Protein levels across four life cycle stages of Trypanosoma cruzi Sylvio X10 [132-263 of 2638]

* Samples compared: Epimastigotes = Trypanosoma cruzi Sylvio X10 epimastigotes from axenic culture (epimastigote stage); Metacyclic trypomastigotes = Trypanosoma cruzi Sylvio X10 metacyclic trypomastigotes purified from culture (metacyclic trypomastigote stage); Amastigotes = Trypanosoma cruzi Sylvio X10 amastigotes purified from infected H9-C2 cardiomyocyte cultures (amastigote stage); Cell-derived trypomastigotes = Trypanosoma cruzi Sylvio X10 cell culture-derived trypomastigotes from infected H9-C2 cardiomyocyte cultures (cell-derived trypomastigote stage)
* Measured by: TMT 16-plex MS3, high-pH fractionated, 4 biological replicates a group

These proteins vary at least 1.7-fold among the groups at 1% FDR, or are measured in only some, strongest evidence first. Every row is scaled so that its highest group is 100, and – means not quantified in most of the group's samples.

* TCDM_13471 Trans-sialidase [V5A2S6]	Epimastigotes = –, Metacyclic trypomastigotes = 4, Amastigotes = –, Cell-derived trypomastigotes = 100
* C4B63_24g287 Putative trans-sialidase, Group V [A0A2V2VEF1]	Epimastigotes = 3, Metacyclic trypomastigotes = 5, Amastigotes = 8, Cell-derived trypomastigotes = 100
* C4B63_328g10 Putative multidrug resistance protein E [A0A2V2UIS0]	Epimastigotes = 34, Metacyclic trypomastigotes = 100, Amastigotes = 6, Cell-derived trypomastigotes = 20
* C4B63_72g84 Uncharacterized protein [A0A2V2UWJ3]	Epimastigotes = 14, Metacyclic trypomastigotes = 100, Amastigotes = 86, Cell-derived trypomastigotes = 45
* Tc00.1047053505999.70 Uncharacterized protein [Q4DNW0]	Epimastigotes = 6, Metacyclic trypomastigotes = 35, Amastigotes = 42, Cell-derived trypomastigotes = 100
* C3747_20g82 J domain-containing protein [A0A2V2X837]	Epimastigotes = 100, Metacyclic trypomastigotes = 5, Amastigotes = 6, Cell-derived trypomastigotes = 17
* Tc00.1047053508257.220 Expression site-associated gene (ESAG-like) protein, putative [Q4DX35]	Epimastigotes = –, Metacyclic trypomastigotes = 11, Amastigotes = 100, Cell-derived trypomastigotes = 7
* TCDM_05996 Trans-sialidase [V5BM85]	Epimastigotes = 4, Metacyclic trypomastigotes = 7, Amastigotes = –, Cell-derived trypomastigotes = 100
* C4B63_8g167 Mucin-associated surface protein (MASP) [A0A2V2VX75]	Epimastigotes = 6, Metacyclic trypomastigotes = 7, Amastigotes = –, Cell-derived trypomastigotes = 100
* C4B63_1g786 Putative mucin TcMUCII [A0A2V2W414]	Epimastigotes = –, Metacyclic trypomastigotes = 5, Amastigotes = –, Cell-derived trypomastigotes = 100
* C4B63_1g495 Mucin-associated surface protein (MASP) [A0A2V2W3W9]	Epimastigotes = –, Metacyclic trypomastigotes = 3, Amastigotes = –, Cell-derived trypomastigotes = 100
* C4B63_2g309 non-specific serine/threonine protein kinase [A0A2V2W297]	Epimastigotes = 5, Metacyclic trypomastigotes = 100, Amastigotes = 25, Cell-derived trypomastigotes = 37
* C3747_363g7 Putative trans-sialidase, Group II [A0A2V2V2U8]	Epimastigotes = 4, Metacyclic trypomastigotes = 6, Amastigotes = –, Cell-derived trypomastigotes = 100
* C4B63_33g368 Mucin-associated surface protein (MASP) [A0A2V2V9K3]	Epimastigotes = 9, Metacyclic trypomastigotes = 13, Amastigotes = 5, Cell-derived trypomastigotes = 100
* C4B63_303g6 Histone H2B [A0A2V2ULD7]	Epimastigotes = 9, Metacyclic trypomastigotes = 24, Amastigotes = 100, Cell-derived trypomastigotes = 47
* ECC02_012530 Hexosyltransferase [A0A7J6XK85]	Epimastigotes = 100, Metacyclic trypomastigotes = 17, Amastigotes = 9, Cell-derived trypomastigotes = 24
* TCDM_00621 Ribosome biogenesis protein BOP1 homolog [V5BRK9]	Epimastigotes = –, Metacyclic trypomastigotes = 3, Amastigotes = –, Cell-derived trypomastigotes = 100
* C4B63_17g108 Putative ABC transporter [A0A2V2VP26]	Epimastigotes = 15, Metacyclic trypomastigotes = 13, Amastigotes = 100, Cell-derived trypomastigotes = 24
* C4B63_8g188 Ras-related protein Rab [A0A2V2VTS6]	Epimastigotes = 13, Metacyclic trypomastigotes = 42, Amastigotes = 100, Cell-derived trypomastigotes = 93
* C4B63_15g158 Mucin-associated surface protein (MASP) [A0A2V2VQH0]	Epimastigotes = –, Metacyclic trypomastigotes = 4, Amastigotes = –, Cell-derived trypomastigotes = 100
* C4B63_124g19 Leishmanolysin-like peptidase [A0A2V2UU55]	Epimastigotes = 9, Metacyclic trypomastigotes = 8, Amastigotes = 100, Cell-derived trypomastigotes = 16
* C4B63_51g207 Nodulin-like domain-containing protein [A0A2V2V450]	Epimastigotes = 100, Metacyclic trypomastigotes = 19, Amastigotes = 7, Cell-derived trypomastigotes = 52
* Tc00.1047053510351.120 Nudix hydrolase domain-containing protein [Q4D8Y8]	Epimastigotes = 7, Metacyclic trypomastigotes = 33, Amastigotes = 100, Cell-derived trypomastigotes = 65
* C3747_1g476 Putative Unc104-like kinesin [A0A2V2XP91]	Epimastigotes = 9, Metacyclic trypomastigotes = 34, Amastigotes = 100, Cell-derived trypomastigotes = 55
* C4B63_18g203 Uncharacterized protein [A0A2V2VJW1]	Epimastigotes = 9, Metacyclic trypomastigotes = 23, Amastigotes = 100, Cell-derived trypomastigotes = 20
* C4B63_17g195 Putative cop-coated vesicle membrane protein p24 [A0A2V2VLP9]	Epimastigotes = 6, Metacyclic trypomastigotes = 21, Amastigotes = 89, Cell-derived trypomastigotes = 100
* Tc00.1047053510381.20 ABC transporter, putative [Q4CYV3]	Epimastigotes = 16, Metacyclic trypomastigotes = 11, Amastigotes = 24, Cell-derived trypomastigotes = 100
* MOQ_006773 Trans-sialidase, putative [K2MUP1]	Epimastigotes = –, Metacyclic trypomastigotes = 4, Amastigotes = –, Cell-derived trypomastigotes = 100
* C4B63_1g533 Mucin-associated surface protein (MASP) [A0A2V2W3Z1]	Epimastigotes = 7, Metacyclic trypomastigotes = 8, Amastigotes = 13, Cell-derived trypomastigotes = 100
* Tc00.1047053509793.10 Kinetoplast DNA-associated protein, putative [Q4CY64]	Epimastigotes = 6, Metacyclic trypomastigotes = 10, Amastigotes = 74, Cell-derived trypomastigotes = 100
* C4B63_83g76 Putative Isoprenylcysteine alpha-carbonyl methylesterase [A0A2V2UX88]	Epimastigotes = 8, Metacyclic trypomastigotes = 26, Amastigotes = 100, Cell-derived trypomastigotes = 20
* C4B63_13g240 Uncharacterized protein [A0A2V2VQQ0]	Epimastigotes = 8, Metacyclic trypomastigotes = 26, Amastigotes = 100, Cell-derived trypomastigotes = 35
* MOQ_000828 Retrotransposon hot spot (RHS) protein, putative [K2NVE2]	Epimastigotes = 10, Metacyclic trypomastigotes = 44, Amastigotes = 100, Cell-derived trypomastigotes = 69
* C3747_369g10 Putative trans-sialidase, Group VIII [A0A2V2V1B0]	Epimastigotes = 2, Metacyclic trypomastigotes = 4, Amastigotes = 19, Cell-derived trypomastigotes = 100
* C4B63_30g131 Cystathionine beta-synthase [A0A2V2VDP4]	Epimastigotes = 100, Metacyclic trypomastigotes = 42, Amastigotes = 5, Cell-derived trypomastigotes = 24
* Tc00.1047053510667.120 galactokinase [Q4DFH6]	Epimastigotes = 100, Metacyclic trypomastigotes = 74, Amastigotes = 4, Cell-derived trypomastigotes = 19
* C3747_9g66 Uncharacterized protein [A0A2V2XGI4]	Epimastigotes = 12, Metacyclic trypomastigotes = 8, Amastigotes = 8, Cell-derived trypomastigotes = 100
* Tc00.1047053507167.80 Trans-sialidase, putative [Q4DYW2]	Epimastigotes = 10, Metacyclic trypomastigotes = 38, Amastigotes = 8, Cell-derived trypomastigotes = 100
* TCDM_13865 Nucleoplasmin-like domain-containing protein [V5B8I1]	Epimastigotes = 13, Metacyclic trypomastigotes = 55, Amastigotes = 100, Cell-derived trypomastigotes = 69
* Tc00.1047053509671.80 60S ribosomal protein L5, putative [Q4CU61]	Epimastigotes = 100, Metacyclic trypomastigotes = 12, Amastigotes = 15, Cell-derived trypomastigotes = 52
* TCDM_02700 AB hydrolase-1 domain-containing protein [V5DMC3]	Epimastigotes = 12, Metacyclic trypomastigotes = 14, Amastigotes = 100, Cell-derived trypomastigotes = 20
* TCDM_07956 CHAT domain-containing protein [V5D9G5]	Epimastigotes = 100, Metacyclic trypomastigotes = 10, Amastigotes = 7, Cell-derived trypomastigotes = 20
* MOQ_004308 BRCT domain-containing protein [K2M9W0]	Epimastigotes = 9, Metacyclic trypomastigotes = 27, Amastigotes = 100, Cell-derived trypomastigotes = 49
* C4B63_164g21 Putative retrotransposon hot spot (RHS) protein [A0A2V2UMT8]	Epimastigotes = 11, Metacyclic trypomastigotes = 30, Amastigotes = 100, Cell-derived trypomastigotes = 42
* Tc00.1047053510329.190 Uncharacterized protein [Q4E3J4]	Epimastigotes = 100, Metacyclic trypomastigotes = 20, Amastigotes = 3, Cell-derived trypomastigotes = 7
* Tc00.1047053509979.90 60S ribosomal protein L35, putative [Q4E2E0]	Epimastigotes = 43, Metacyclic trypomastigotes = 13, Amastigotes = 12, Cell-derived trypomastigotes = 100
* Sx23 Amastigote cytoplasmic antigen [Q8ITG1]	Epimastigotes = –, Metacyclic trypomastigotes = 3, Amastigotes = –, Cell-derived trypomastigotes = 100
* C4B63_71g189 Putative trans-sialidase, Group II [A0A2V2V0H5]	Epimastigotes = 3, Metacyclic trypomastigotes = 7, Amastigotes = 6, Cell-derived trypomastigotes = 100
* TCDM_03589 D-isomer specific 2-hydroxyacid dehydrogenase-protein [V5BIV9]	Epimastigotes = 10, Metacyclic trypomastigotes = 31, Amastigotes = 34, Cell-derived trypomastigotes = 100
* C4B63_19g220 Putative calpain-like cysteine peptidase [A0A2V2VLH1]	Epimastigotes = 100, Metacyclic trypomastigotes = 39, Amastigotes = 10, Cell-derived trypomastigotes = 18
* TCDM_09121 Pan3 pseudokinase domain-containing protein [V5BAR3]	Epimastigotes = 9, Metacyclic trypomastigotes = 47, Amastigotes = 75, Cell-derived trypomastigotes = 100
* TCDM_05967 Histidine ammonia-lyase [V5BD20]	Epimastigotes = 100, Metacyclic trypomastigotes = 68, Amastigotes = 8, Cell-derived trypomastigotes = 14
* TCDM_01841 Transmembrane protein [V5BNE9]	Epimastigotes = 100, Metacyclic trypomastigotes = 30, Amastigotes = 11, Cell-derived trypomastigotes = 39
* G0Z1J9 Flagellum-adhesion glycoprotein	Epimastigotes = 8, Metacyclic trypomastigotes = 59, Amastigotes = 100, Cell-derived trypomastigotes = 47
* Tc00.1047053506263.10 D-isomer specific 2-hydroxyacid dehydrogenase-protein, putative [Q4CU52]	Epimastigotes = 100, Metacyclic trypomastigotes = 31, Amastigotes = 6, Cell-derived trypomastigotes = 49
* C4B63_133g44 Putative 60S ribosomal protein L14 [A0A2V2UPV0]	Epimastigotes = 100, Metacyclic trypomastigotes = 7, Amastigotes = 24, Cell-derived trypomastigotes = 54
* TCDM_13030 Trans-sialidase [V5AJR1]	Epimastigotes = 4, Metacyclic trypomastigotes = 4, Amastigotes = 6, Cell-derived trypomastigotes = 100
* C4B63_144g28 BSD domain-containing protein [A0A2V2UU50]	Epimastigotes = 15, Metacyclic trypomastigotes = 43, Amastigotes = 100, Cell-derived trypomastigotes = 43
* C4B63_350g3 Putative glutamamyl carboxypeptidase [A0A2V2ULR6]	Epimastigotes = 100, Metacyclic trypomastigotes = 37, Amastigotes = 4, Cell-derived trypomastigotes = 7
* C3747_92g123 Alanine--tRNA ligase [A0A2V2WI21]	Epimastigotes = 11, Metacyclic trypomastigotes = 54, Amastigotes = 93, Cell-derived trypomastigotes = 100
* Tc00.1047053508461.500 Large ribosomal subunit protein uL15 [Q4E4Q8]	Epimastigotes = 40, Metacyclic trypomastigotes = 11, Amastigotes = 22, Cell-derived trypomastigotes = 100
* C4B63_121g43 Putative mucin TcMUCII [A0A2V2UQS4]	Epimastigotes = 7, Metacyclic trypomastigotes = 10, Amastigotes = –, Cell-derived trypomastigotes = 100
* Tc00.1047053506213.40 Leucine-rich repeat protein (LRRP) [Q4DC26]	Epimastigotes = 7, Metacyclic trypomastigotes = 89, Amastigotes = 64, Cell-derived trypomastigotes = 100
* C4B63_81g50 Putative sec1-like protein [A0A2V2UVA1]	Epimastigotes = 15, Metacyclic trypomastigotes = 27, Amastigotes = 100, Cell-derived trypomastigotes = 33
* TCDM_04953 Uncharacterized protein [V5AZY0]	Epimastigotes = 100, Metacyclic trypomastigotes = 11, Amastigotes = 9, Cell-derived trypomastigotes = 17
* C4B63_10g404 Guanine deaminase [A0A2V2VRM7]	Epimastigotes = 10, Metacyclic trypomastigotes = 14, Amastigotes = 100, Cell-derived trypomastigotes = 58
* C4B63_4g175 Putative ras-related protein Rab21 [A0A2V2W0F1]	Epimastigotes = 12, Metacyclic trypomastigotes = 13, Amastigotes = 100, Cell-derived trypomastigotes = 20
* C4B63_31g269 Putative fucose kinase [A0A2V2VA71]	Epimastigotes = 6, Metacyclic trypomastigotes = 6, Amastigotes = 100, Cell-derived trypomastigotes = 12
* MOQ_000380 Aspartate aminotransferase, mitochondrial, putative [K2MVW9]	Epimastigotes = 8, Metacyclic trypomastigotes = 30, Amastigotes = 28, Cell-derived trypomastigotes = 100
* Tc00.1047053506753.150 Rhodanese domain-containing protein [Q4DLX6]	Epimastigotes = 100, Metacyclic trypomastigotes = 80, Amastigotes = 11, Cell-derived trypomastigotes = 22
* MOQ_007971 60S ribosomal protein L2, putative [K2N128]	Epimastigotes = 19, Metacyclic trypomastigotes = 9, Amastigotes = 39, Cell-derived trypomastigotes = 100
* C4B63_143g25 Putative 60S ribosomal protein L19 [A0A2V2UNZ9]	Epimastigotes = 100, Metacyclic trypomastigotes = 8, Amastigotes = 13, Cell-derived trypomastigotes = 29
* TCDM_03239 Endonuclease G [V5BJI6]	Epimastigotes = 16, Metacyclic trypomastigotes = 15, Amastigotes = 99, Cell-derived trypomastigotes = 100
* C3747_55g89 Nuclear RNA binding domain [A0A2V2WUW3]	Epimastigotes = 100, Metacyclic trypomastigotes = 7, Amastigotes = 18, Cell-derived trypomastigotes = 31
* C4B63_22g135 Putative trans-sialidase, Group V [A0A2V2VJ94]	Epimastigotes = 7, Metacyclic trypomastigotes = 9, Amastigotes = 10, Cell-derived trypomastigotes = 100
* C3747_144g140 Elongation factor 1-alpha [A0A2V2VUU8]	Epimastigotes = 100, Metacyclic trypomastigotes = 24, Amastigotes = 7, Cell-derived trypomastigotes = 11
* Tc00.1047053508241.149 Cystathionine beta-synthase, putative [Q4DG20]	Epimastigotes = 100, Metacyclic trypomastigotes = 9, Amastigotes = 5, Cell-derived trypomastigotes = 9
* Tc00.1047053507787.80 Paraflagellar rod component [Q4DHS3]	Epimastigotes = 9, Metacyclic trypomastigotes = 93, Amastigotes = 43, Cell-derived trypomastigotes = 100
* C4B63_11g45 Metallocarboxypeptidase 1 [A0A2V2VQH4]	Epimastigotes = 100, Metacyclic trypomastigotes = 62, Amastigotes = 8, Cell-derived trypomastigotes = 20
* C3747_1g172 Protein kinase A catalytic subunit 3 [A0A2V2XMK5]	Epimastigotes = 71, Metacyclic trypomastigotes = 100, Amastigotes = 10, Cell-derived trypomastigotes = 11
* Tc00.1047053509209.10 Protein RER1 [Q4CLA0]	Epimastigotes = 12, Metacyclic trypomastigotes = 32, Amastigotes = 100, Cell-derived trypomastigotes = 89
* ECC02_012234 Retrotransposon hot spot (RHS) protein [A0A7J6XKQ7]	Epimastigotes = 100, Metacyclic trypomastigotes = 28, Amastigotes = 13, Cell-derived trypomastigotes = 24
* TCDM_01445 p1/s1 nuclease [V5B8Z9]	Epimastigotes = 11, Metacyclic trypomastigotes = 75, Amastigotes = 100, Cell-derived trypomastigotes = 93
* TCDM_02558 Cytoskeleton associated protein [V5BLI8]	Epimastigotes = 100, Metacyclic trypomastigotes = 44, Amastigotes = 8, Cell-derived trypomastigotes = 27
* C4B63_44g169 GOLD domain-containing protein [A0A2V2V4T5]	Epimastigotes = 14, Metacyclic trypomastigotes = 20, Amastigotes = 100, Cell-derived trypomastigotes = 98
* C4B63_49g162 Putative 60S ribosomal protein L14 [A0A2V2V4S0]	Epimastigotes = 100, Metacyclic trypomastigotes = 9, Amastigotes = 18, Cell-derived trypomastigotes = 59
* TCDM_02884 ABC1 protein [V5BQ67]	Epimastigotes = 100, Metacyclic trypomastigotes = 25, Amastigotes = 10, Cell-derived trypomastigotes = 20
* Tc00.1047053511291.90 40S ribosomal protein S13, putative [Q4DC38]	Epimastigotes = 100, Metacyclic trypomastigotes = 14, Amastigotes = 19, Cell-derived trypomastigotes = 54
* ECC02_004124 Cytochrome b5 heme-binding domain-containing protein [A0A7J6Y8A7]	Epimastigotes = 100, Metacyclic trypomastigotes = 8, Amastigotes = –, Cell-derived trypomastigotes = 19
* Tc00.1047053510761.14 60S ribosomal protein L26, putative [Q4DG45]	Epimastigotes = 15, Metacyclic trypomastigotes = 13, Amastigotes = 38, Cell-derived trypomastigotes = 100
* TCDM_05529 PDEase domain-containing protein [V5BN13]	Epimastigotes = 13, Metacyclic trypomastigotes = 31, Amastigotes = 100, Cell-derived trypomastigotes = 27
* C4B63_14g246 Putative microtubule-associated protein [A0A2V2VNZ1]	Epimastigotes = 10, Metacyclic trypomastigotes = 100, Amastigotes = 93, Cell-derived trypomastigotes = 73
* TCDM_01635 Nucleolar GTP-binding protein 1 [V5BYN7]	Epimastigotes = 100, Metacyclic trypomastigotes = 8, Amastigotes = 13, Cell-derived trypomastigotes = 29
* C4B63_30g190 Putative 60S ribosomal protein L23a [A0A2V2VER9]	Epimastigotes = 100, Metacyclic trypomastigotes = 6, Amastigotes = 21, Cell-derived trypomastigotes = 41
* C3747_18g194 Putative btb/poz domain containing protein [A0A2V2X9M7]	Epimastigotes = 9, Metacyclic trypomastigotes = 21, Amastigotes = 100, Cell-derived trypomastigotes = 68
* C4B63_21g298c Nuclear transport factor 2 [A0A2V2VGM9]	Epimastigotes = 16, Metacyclic trypomastigotes = 36, Amastigotes = 100, Cell-derived trypomastigotes = 79
* MOQ_001105 60S ribosomal protein L7, putative [K2NLQ2]	Epimastigotes = 100, Metacyclic trypomastigotes = 11, Amastigotes = 9, Cell-derived trypomastigotes = 54
* C4B63_10g451 Phosphate transporter [A0A2V2VU94]	Epimastigotes = 11, Metacyclic trypomastigotes = 28, Amastigotes = 100, Cell-derived trypomastigotes = 41
* ECC02_001593 Sialidase domain-containing protein [A0A7J6YFJ4]	Epimastigotes = 3, Metacyclic trypomastigotes = 4, Amastigotes = –, Cell-derived trypomastigotes = 100
* TCDM_14300 Uncharacterized protein [V5B4H5]	Epimastigotes = 12, Metacyclic trypomastigotes = 100, Amastigotes = 80, Cell-derived trypomastigotes = 71
* C4B63_4g433 EF-hand domain-containing protein [A0A2V2W1Q9]	Epimastigotes = 6, Metacyclic trypomastigotes = 72, Amastigotes = 62, Cell-derived trypomastigotes = 100
* C3747_14g1823c Putative 60S acidic ribosomal protein P2 [Q6IWF5]	Epimastigotes = 100, Metacyclic trypomastigotes = 16, Amastigotes = 6, Cell-derived trypomastigotes = 27
* C3747_41g197 Putative tyrosine aminotransferase [A0A2V2WZ45]	Epimastigotes = 100, Metacyclic trypomastigotes = 82, Amastigotes = 7, Cell-derived trypomastigotes = 34
* TCDM_04591 Uncharacterized protein [V5DH70]	Epimastigotes = 12, Metacyclic trypomastigotes = 57, Amastigotes = 75, Cell-derived trypomastigotes = 100
* Tc00.1047053503577.20 U2 splicing auxiliary factor, putative [Q4CM27]	Epimastigotes = 17, Metacyclic trypomastigotes = 28, Amastigotes = 100, Cell-derived trypomastigotes = 57
* C4B63_26g188 Prostaglandin F2alpha synthase [A0A2V2VDT1]	Epimastigotes = 11, Metacyclic trypomastigotes = 93, Amastigotes = 100, Cell-derived trypomastigotes = 69
* C3747_145g118 Putative fucose kinase [A0A2V2W8Q1]	Epimastigotes = 18, Metacyclic trypomastigotes = 10, Amastigotes = 100, Cell-derived trypomastigotes = 12
* C4B63_116g14 Uncharacterized protein [A0A2V2UQF4]	Epimastigotes = 6, Metacyclic trypomastigotes = 61, Amastigotes = 31, Cell-derived trypomastigotes = 100
* C4B63_21g250 Putative leucine-rich repeat protein [A0A2V2VH41]	Epimastigotes = 6, Metacyclic trypomastigotes = 54, Amastigotes = 25, Cell-derived trypomastigotes = 100
* C3747_229g36 Putative glutamamyl carboxypeptidase [A0A2V2VTM0]	Epimastigotes = 76, Metacyclic trypomastigotes = 100, Amastigotes = 6, Cell-derived trypomastigotes = 19
* TCDM_10060 Sialidase domain-containing protein [V5B8E5]	Epimastigotes = 4, Metacyclic trypomastigotes = 4, Amastigotes = –, Cell-derived trypomastigotes = 100
* TCDM_08112 Protein transport protein Sec24C [V5D902]	Epimastigotes = 18, Metacyclic trypomastigotes = 38, Amastigotes = 100, Cell-derived trypomastigotes = 81
* TCDM_04704 Aminotransferase class IV [V5B0F3]	Epimastigotes = 100, Metacyclic trypomastigotes = 56, Amastigotes = 10, Cell-derived trypomastigotes = 23
* TCDM_09277 Amastin [V5AQB9]	Epimastigotes = 8, Metacyclic trypomastigotes = 42, Amastigotes = 100, Cell-derived trypomastigotes = 34
* C4B63_155g17 Putative trans-sialidase, Group II [A0A2V2UQZ3]	Epimastigotes = –, Metacyclic trypomastigotes = 100, Amastigotes = 20, Cell-derived trypomastigotes = 9
* C4B63_23g71 Template-activating factor I [A0A2V2VFK0]	Epimastigotes = 15, Metacyclic trypomastigotes = 28, Amastigotes = 100, Cell-derived trypomastigotes = 67
* C3747_501g7 Putative cystathionine beta-synthase [A0A2V2UVD0]	Epimastigotes = 100, Metacyclic trypomastigotes = 43, Amastigotes = 7, Cell-derived trypomastigotes = 23
* Tc00.1047053506563.210 Calpain-like cysteine peptidase, putative [Q4DQN5]	Epimastigotes = 100, Metacyclic trypomastigotes = 29, Amastigotes = 8, Cell-derived trypomastigotes = 11
* C4B63_101g1 Tyrosine aminotransferase [A0A2V2UUJ7]	Epimastigotes = 100, Metacyclic trypomastigotes = 96, Amastigotes = 8, Cell-derived trypomastigotes = 35
* TCDM_08786 Uncharacterized protein [V5ARI9]	Epimastigotes = 100, Metacyclic trypomastigotes = 81, Amastigotes = 9, Cell-derived trypomastigotes = 37
* TCDM_02323 NTF2 domain-containing protein [V5BLZ3]	Epimastigotes = 100, Metacyclic trypomastigotes = 25, Amastigotes = 11, Cell-derived trypomastigotes = 33
* Tc00.1047053507053.30 UfSP1/2/DUB catalytic domain-containing protein [Q4DTK2]	Epimastigotes = 12, Metacyclic trypomastigotes = 33, Amastigotes = 91, Cell-derived trypomastigotes = 100
* C3747_63g37 Putative ribosomal protein L3 [A0A2V2WWX5]	Epimastigotes = 90, Metacyclic trypomastigotes = 13, Amastigotes = 42, Cell-derived trypomastigotes = 100
* C4B63_37g122 Putative trans-sialidase, Group V [A0A2V2V8D0]	Epimastigotes = –, Metacyclic trypomastigotes = 4, Amastigotes = –, Cell-derived trypomastigotes = 100
* TCDM_14419 Histone H3 variant [V5BSE9]	Epimastigotes = 7, Metacyclic trypomastigotes = 37, Amastigotes = 100, Cell-derived trypomastigotes = 40
* C4B63_28g99 Transmembrane protein [A0A2V2VBY0]	Epimastigotes = 10, Metacyclic trypomastigotes = 19, Amastigotes = 100, Cell-derived trypomastigotes = 85
* P40273 Histone H1.M6.1	Epimastigotes = 12, Metacyclic trypomastigotes = 10, Amastigotes = 100, Cell-derived trypomastigotes = 72
* C4B63_19g36 Uncharacterized protein [A0A2V2VIF6]	Epimastigotes = 100, Metacyclic trypomastigotes = 46, Amastigotes = 11, Cell-derived trypomastigotes = 26
* Tc00.1047053506405.149 Ribosomal protein L21E (60S), putative [Q4DED2]	Epimastigotes = 100, Metacyclic trypomastigotes = 13, Amastigotes = 17, Cell-derived trypomastigotes = 69
* C4B63_26g204 phosphomevalonate kinase [A0A2V2VE69]	Epimastigotes = 100, Metacyclic trypomastigotes = 33, Amastigotes = 13, Cell-derived trypomastigotes = 36
* Tc00.1047053508045.100 Primase C-terminal 2 domain-containing protein [Q4DIN6]	Epimastigotes = 100, Metacyclic trypomastigotes = 12, Amastigotes = 5, Cell-derived trypomastigotes = 17
* TCDM_07108 Uncharacterized protein [V5BJS6]	Epimastigotes = 100, Metacyclic trypomastigotes = 28, Amastigotes = 8, Cell-derived trypomastigotes = 28